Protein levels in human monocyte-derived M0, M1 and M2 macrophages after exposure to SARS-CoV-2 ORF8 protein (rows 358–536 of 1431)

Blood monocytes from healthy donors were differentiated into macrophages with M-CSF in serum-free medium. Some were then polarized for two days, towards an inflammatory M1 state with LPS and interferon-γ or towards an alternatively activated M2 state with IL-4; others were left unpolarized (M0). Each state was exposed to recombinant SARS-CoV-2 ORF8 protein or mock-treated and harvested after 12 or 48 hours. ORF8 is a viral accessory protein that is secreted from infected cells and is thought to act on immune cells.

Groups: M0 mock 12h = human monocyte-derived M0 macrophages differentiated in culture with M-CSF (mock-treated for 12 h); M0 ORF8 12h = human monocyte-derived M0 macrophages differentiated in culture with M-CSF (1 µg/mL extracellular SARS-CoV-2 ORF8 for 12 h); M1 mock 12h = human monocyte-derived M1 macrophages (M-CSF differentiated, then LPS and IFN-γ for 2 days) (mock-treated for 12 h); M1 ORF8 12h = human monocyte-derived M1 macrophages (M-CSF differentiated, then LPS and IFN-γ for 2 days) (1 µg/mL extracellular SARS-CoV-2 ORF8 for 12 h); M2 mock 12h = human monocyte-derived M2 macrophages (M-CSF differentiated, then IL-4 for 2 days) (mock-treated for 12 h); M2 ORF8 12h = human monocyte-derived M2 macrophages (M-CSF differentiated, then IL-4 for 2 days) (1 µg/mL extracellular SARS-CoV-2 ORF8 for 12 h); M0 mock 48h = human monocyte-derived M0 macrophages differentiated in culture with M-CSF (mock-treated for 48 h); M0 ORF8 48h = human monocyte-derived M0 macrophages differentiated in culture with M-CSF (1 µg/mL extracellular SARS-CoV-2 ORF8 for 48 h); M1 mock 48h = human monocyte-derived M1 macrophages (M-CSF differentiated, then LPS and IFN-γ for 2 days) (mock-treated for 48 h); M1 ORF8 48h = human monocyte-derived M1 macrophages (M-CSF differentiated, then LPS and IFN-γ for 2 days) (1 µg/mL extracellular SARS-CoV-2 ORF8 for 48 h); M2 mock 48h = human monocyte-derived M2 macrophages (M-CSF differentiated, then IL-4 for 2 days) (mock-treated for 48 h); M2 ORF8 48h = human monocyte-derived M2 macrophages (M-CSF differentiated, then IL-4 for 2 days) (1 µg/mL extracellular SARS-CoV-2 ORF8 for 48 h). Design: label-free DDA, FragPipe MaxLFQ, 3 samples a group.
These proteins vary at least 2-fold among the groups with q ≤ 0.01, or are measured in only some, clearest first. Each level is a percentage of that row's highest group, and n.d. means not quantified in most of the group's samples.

Gene name	M0 mock 12h	M0 ORF8 12h	M1 mock 12h	M1 ORF8 12h	M2 mock 12h	M2 ORF8 12h	M0 mock 48h	M0 ORF8 48h	M1 mock 48h	M1 ORF8 48h	M2 mock 48h	M2 ORF8 48h
MX2	41	42	100	86	31	32	40	36	97	78	32	21
GGA2	100	83	38	43	98	90	89	73	40	54	95	83
ALOX15B	48	31	37	44	100	86	45	48	47	62	97	82
SRI	25	22	100	97	23	62	18	32	71	76	18	53
FLNA	75	69	51	55	95	96	65	72	44	48	89	100
PDIA5	60	67	89	77	43	41	72	63	100	90	49	43
ATP13A3	88	100	64	55	84	84	94	91	54	42	95	98
PCM1	63	62	50	50	100	99	55	52	37	41	82	61
AMDHD2	100	75	40	45	71	77	76	59	35	41	65	66
INF2	86	89	53	51	86	87	86	99	48	51	87	100
SLC7A7	38	50	100	79	44	42	40	49	84	74	50	42
EIF3A	81	71	51	61	92	100	68	71	45	56	78	89
LGALS3BP	28	39	85	74	35	35	34	34	100	97	42	38
SCAMP1	88	88	51	38	65	56	100	90	49	46	73	68
ORM2	n.d.	n.d.	33	n.d.	n.d.	n.d.	n.d.	n.d.	100	15	n.d.	n.d.
RBM3	67	53	48	61	72	100	34	35	29	26	34	50
LRP10	n.d.	n.d.	98	100	29	24	n.d.	n.d.	85	76	38	33
ETV6	39	49	100	85	62	66	44	44	86	71	62	54
SDHB	26	20	100	77	38	48	26	37	84	81	30	55
OAT	67	74	85	80	46	41	77	78	88	100	58	44
CTSB	84	89	53	43	86	77	98	98	50	52	100	94
NFKB1	52	58	93	100	44	53	49	52	90	95	45	49
DHRS4	52	56	97	92	42	43	59	59	100	98	46	45
VARS1	83	65	48	56	95	95	65	69	44	50	88	100
AARS1	95	73	43	47	100	79	76	68	42	42	86	81
TYMP	51	42	76	100	39	44	43	42	75	83	32	36
RCC2	79	69	41	44	95	100	74	71	45	45	85	84
PDXK	100	69	37	46	91	82	80	67	39	48	73	75
TRPM2	81	79	41	34	52	50	100	100	51	61	70	63
FBXO6	n.d.	23	93	100	38	32	n.d.	n.d.	92	82	n.d.	n.d.
MFSD12	43	43	38	33	83	65	44	42	41	33	100	76
TMBIM6	83	100	50	32	95	79	98	90	59	57	100	82
HSD11B1	n.d.	n.d.	100	94	30	32	n.d.	n.d.	86	92	31	42
CD9	88	88	43	36	66	64	100	90	35	36	77	85
SLC2A3	50	54	100	77	43	43	51	43	94	76	42	34
GUSB	69	100	30	30	66	58	90	81	33	31	93	66
LSS	49	56	88	78	44	41	55	61	100	86	47	47
CRYBG1	47	54	94	100	83	88	41	63	82	89	78	98
FKBP1A	20	12	44	39	36	100	14	18	23	31	26	72
SORT1	37	34	75	63	81	73	37	34	51	56	100	88
CYP2S1	61	63	92	75	47	40	69	80	100	90	47	47
STIP1	89	79	46	53	93	95	83	78	45	57	96	100
CCDC124	86	83	42	50	80	84	91	100	32	47	70	89
PSMB10	45	46	88	98	47	50	43	45	90	100	51	50
HAX1	44	50	77	77	41	36	56	53	100	91	44	39
CNN2	62	51	46	52	84	100	47	44	39	39	62	75
RPS12	23	19	40	42	34	100	16	27	24	30	24	82
SERPINB6	92	65	31	40	100	98	70	67	31	36	72	65
HS2ST1	72	76	48	47	82	75	76	78	43	42	100	83
GNA13	50	54	99	83	51	47	56	55	100	87	56	53
NADK	68	58	80	100	42	39	64	60	68	88	41	36
AGK	50	52	91	84	48	45	57	53	100	89	53	52
UBE2J1	41	49	93	100	60	59	37	46	76	92	60	53
F11R	81	88	62	52	86	81	100	90	55	43	100	85
EIF2A	93	70	50	58	97	100	72	70	41	52	90	92
UPP1	67	57	44	50	93	100	61	57	50	47	91	92
SETD3	69	57	36	40	98	100	52	54	26	40	89	84
ACADSB	51	57	91	82	43	44	60	51	100	92	51	45
NUCKS1	91	76	35	36	100	89	96	71	42	32	70	70
FLII	79	72	54	60	95	100	68	69	49	55	90	96
QPCT	14	23	n.d.	n.d.	89	86	18	23	n.d.	n.d.	100	91
VSIR	41	41	98	69	25	27	51	43	100	96	26	25
COTL1	100	73	38	45	77	72	80	72	38	43	74	66
CLMN	52	53	99	83	50	45	62	61	100	92	54	49
RAB42	100	94	45	39	72	57	99	95	43	49	71	62
IARS1	72	68	48	49	91	95	63	69	46	48	85	100
CD44	41	51	100	88	51	49	48	58	92	79	52	52
PSME1	52	46	79	100	50	53	46	41	79	87	43	45
CTTN	51	61	100	89	48	43	53	55	96	75	44	42
STAT3	51	51	86	100	48	50	45	47	86	99	44	45
CD48	60	55	100	87	45	43	63	67	91	92	49	46
HTRA1	56	67	57	35	25	29	100	90	52	51	42	25
PTPRJ	44	54	100	88	49	50	52	52	87	63	52	51
ALCAM	77	93	58	46	71	68	78	100	42	48	75	86
TGFBI	33	34	24	17	46	54	59	45	24	25	100	33
PANX1	27	47	98	88	n.d.	n.d.	30	48	100	79	n.d.	n.d.
DHRSX	76	77	44	34	80	71	97	100	49	56	88	84
GP1BB	38	49	100	93	n.d.	24	45	36	85	70	20	n.d.
CCDC6	69	67	43	49	100	85	67	65	41	49	98	86
SNCA	100	87	44	44	70	65	92	80	38	48	55	48
HLA-DMB	91	88	43	38	87	79	100	89	44	46	85	79
PSMB9	45	44	87	98	43	48	43	44	97	100	48	47
ST13	75	69	41	57	94	100	63	67	39	53	96	94
NECTIN2	33	30	98	90	34	23	39	45	100	71	41	35
GTPBP1	57	48	91	100	47	38	55	50	89	94	n.d.	31
PDCD4	84	48	82	79	55	32	80	47	100	72	50	38
EIF4B	92	78	47	61	100	99	75	74	40	50	83	91
CLU	20	23	87	70	n.d.	n.d.	12	n.d.	100	73	n.d.	n.d.
RNF149	34	39	89	100	n.d.	n.d.	30	33	87	82	36	n.d.
PSMB5	100	84	47	49	89	77	81	90	46	43	76	77
EEF2	100	79	48	58	97	95	73	76	43	53	79	84
PAPSS2	63	59	46	50	98	100	71	59	50	55	94	80
OGDH	54	62	92	85	50	48	62	65	99	100	58	57
HLA-E	38	50	100	92	43	37	50	48	85	86	48	39
DTNB	26	46	97	80	44	44	50	41	100	86	43	n.d.
DHRS1	94	97	44	39	74	73	87	100	41	42	58	67
CTBS	78	88	36	29	72	57	100	89	48	40	86	73
SQSTM1	33	67	62	100	37	64	37	64	43	58	45	73
GPAT3	79	93	47	33	76	79	78	98	39	44	87	100
AKR1B1	76	57	72	89	48	46	67	60	90	100	45	43
ACBD3	91	81	48	64	96	99	71	75	42	54	89	100
EPB41L2	47	46	77	68	78	84	45	54	86	67	89	100
MITF	96	98	53	60	97	100	87	98	44	73	85	92
EMILIN2	76	95	38	n.d.	77	99	97	96	n.d.	n.d.	100	93
PTGFRN	29	35	n.d.	n.d.	92	100	39	48	n.d.	n.d.	93	85
FCGRT	95	89	48	40	86	64	100	86	46	50	85	66
TRIM33	38	41	84	78	47	40	34	33	100	81	52	49
CAPN2	100	84	44	55	84	84	80	79	44	48	75	71
SGPP1	37	42	95	76	55	47	47	46	100	75	55	56
CYP27A1	90	90	51	45	68	61	100	94	59	71	77	63
CORO1C	77	66	42	48	75	86	70	65	44	52	95	100
EIF4A2	50	54	32	43	63	73	68	72	34	58	87	100
SIN3A	55	72	92	87	40	n.d.	56	57	100	86	44	27
SLFN5	57	63	91	88	42	42	69	62	100	80	42	38
EEPD1	73	79	42	48	87	100	88	94	51	56	98	95
PPM1G	76	74	43	50	94	100	71	69	48	44	94	89
AKAP13	52	53	100	91	51	49	57	57	90	87	52	51
CD82	44	55	100	88	35	36	57	56	98	76	40	43
MFN2	49	56	88	77	48	48	53	53	100	95	59	52
DLAT	53	64	86	86	44	48	62	63	100	97	59	53
SCPEP1	35	39	76	70	45	50	38	44	85	100	51	52
SCCPDH	84	85	52	43	71	66	94	100	52	59	86	80
COX17	27	31	100	83	31	67	41	34	83	76	34	57
EIF4G1	80	72	53	63	97	100	70	76	48	61	92	100
ARHGEF2	49	53	100	88	55	53	52	54	85	82	58	58
DNAJA1	48	45	100	91	56	55	48	53	83	84	57	60
SMCHD1	41	49	84	80	39	42	46	39	100	87	41	40
PACSIN2	86	71	52	64	98	100	71	72	41	54	88	84
SHTN1	96	79	44	55	100	97	87	90	44	51	91	89
PSMB6	94	99	54	57	95	100	84	86	44	38	84	87
PA2G4	100	79	50	63	98	99	84	83	46	56	91	95
TMEM38B	34	35	93	83	40	39	35	39	100	99	38	40
IDS	82	78	54	34	48	51	100	79	51	43	62	49
MPZL1	48	50	100	91	40	36	52	54	81	55	38	36
LILRB2	66	77	94	93	43	52	77	88	87	100	45	45
YWHAH	92	81	53	60	95	100	75	77	46	52	91	96
RNF213	57	47	90	94	59	59	48	50	93	100	51	48
TIMM8B	47	58	35	37	68	100	39	58	23	33	49	88
PARP1	92	77	39	36	70	63	100	97	53	55	70	67
H1-5	63	76	100	94	25	34	70	58	98	94	55	49
SEPTIN9	72	60	52	58	92	95	67	70	48	60	88	100
SORD	100	75	46	49	91	83	85	82	41	45	72	79
ZC3H15	87	82	50	56	92	95	84	85	42	59	90	100
RBMXL1	42	43	90	68	43	42	49	49	100	88	48	47
ENDOD1	37	50	100	85	29	31	47	47	89	79	31	36
TLR2	76	96	84	82	46	43	88	100	90	96	54	44
ETHE1	32	34	100	98	42	58	39	47	93	88	42	70
CNBP	64	60	58	85	65	100	29	54	44	47	39	77
CRAT	58	58	91	71	51	42	63	53	100	92	53	46
ELMOD2	84	98	52	42	90	81	99	100	57	56	99	96
STK26	71	62	86	100	53	48	64	62	79	82	42	37
TNKS1BP1	74	72	38	50	94	97	68	67	41	48	94	100
ACSL5	47	59	97	81	55	55	51	66	100	95	62	65
TRAFD1	41	38	90	100	44	46	41	43	77	82	42	40
ARL11	29	30	77	88	43	49	n.d.	n.d.	100	95	n.d.	39
FRMD4A	n.d.	36	n.d.	n.d.	100	87	34	31	n.d.	n.d.	94	87
SMARCA5	47	58	100	87	53	54	51	57	98	92	57	53
ENG	52	40	83	59	93	75	57	62	76	56	100	99
MFF	47	50	86	89	43	42	53	54	97	100	48	47
TMCO3	69	78	51	40	91	79	80	80	56	44	98	100
CD4	71	81	n.d.	n.d.	44	34	100	94	n.d.	n.d.	52	41
ADPRH	100	69	40	44	90	88	80	78	39	44	72	73
LIMK1	40	35	72	83	93	100	37	52	70	87	93	91
TRIM28	67	74	53	48	91	86	73	77	59	57	100	100
ARFGAP1	100	83	45	48	98	92	83	79	43	51	80	89
FAU	84	64	46	37	87	84	66	76	41	49	83	100
PISD	43	48	95	89	44	41	48	48	100	88	48	42
CR1	35	40	n.d.	n.d.	62	66	70	56	n.d.	n.d.	100	85
CLEC4A	30	n.d.	n.d.	n.d.	100	94	35	35	n.d.	n.d.	95	93
FYCO1	84	87	51	50	95	99	72	71	47	51	90	100
ACO1	55	44	84	100	53	53	48	51	96	99	48	56
CSDE1	70	65	53	61	89	93	62	71	45	57	82	100
CAPRIN1	56	62	52	68	84	100	45	60	42	57	74	94
CAMK1D	72	56	38	52	100	98	58	56	34	38	85	77
GLS	49	54	96	85	58	59	59	64	98	100	81	77
ABHD3	49	45	97	77	52	41	54	49	96	100	63	45
ALDH3B1	83	100	55	52	84	85	93	92	55	50	84	87
SPG21	84	70	51	59	96	98	74	72	49	53	89	100
EIF3L	83	69	53	62	94	100	67	71	46	57	77	88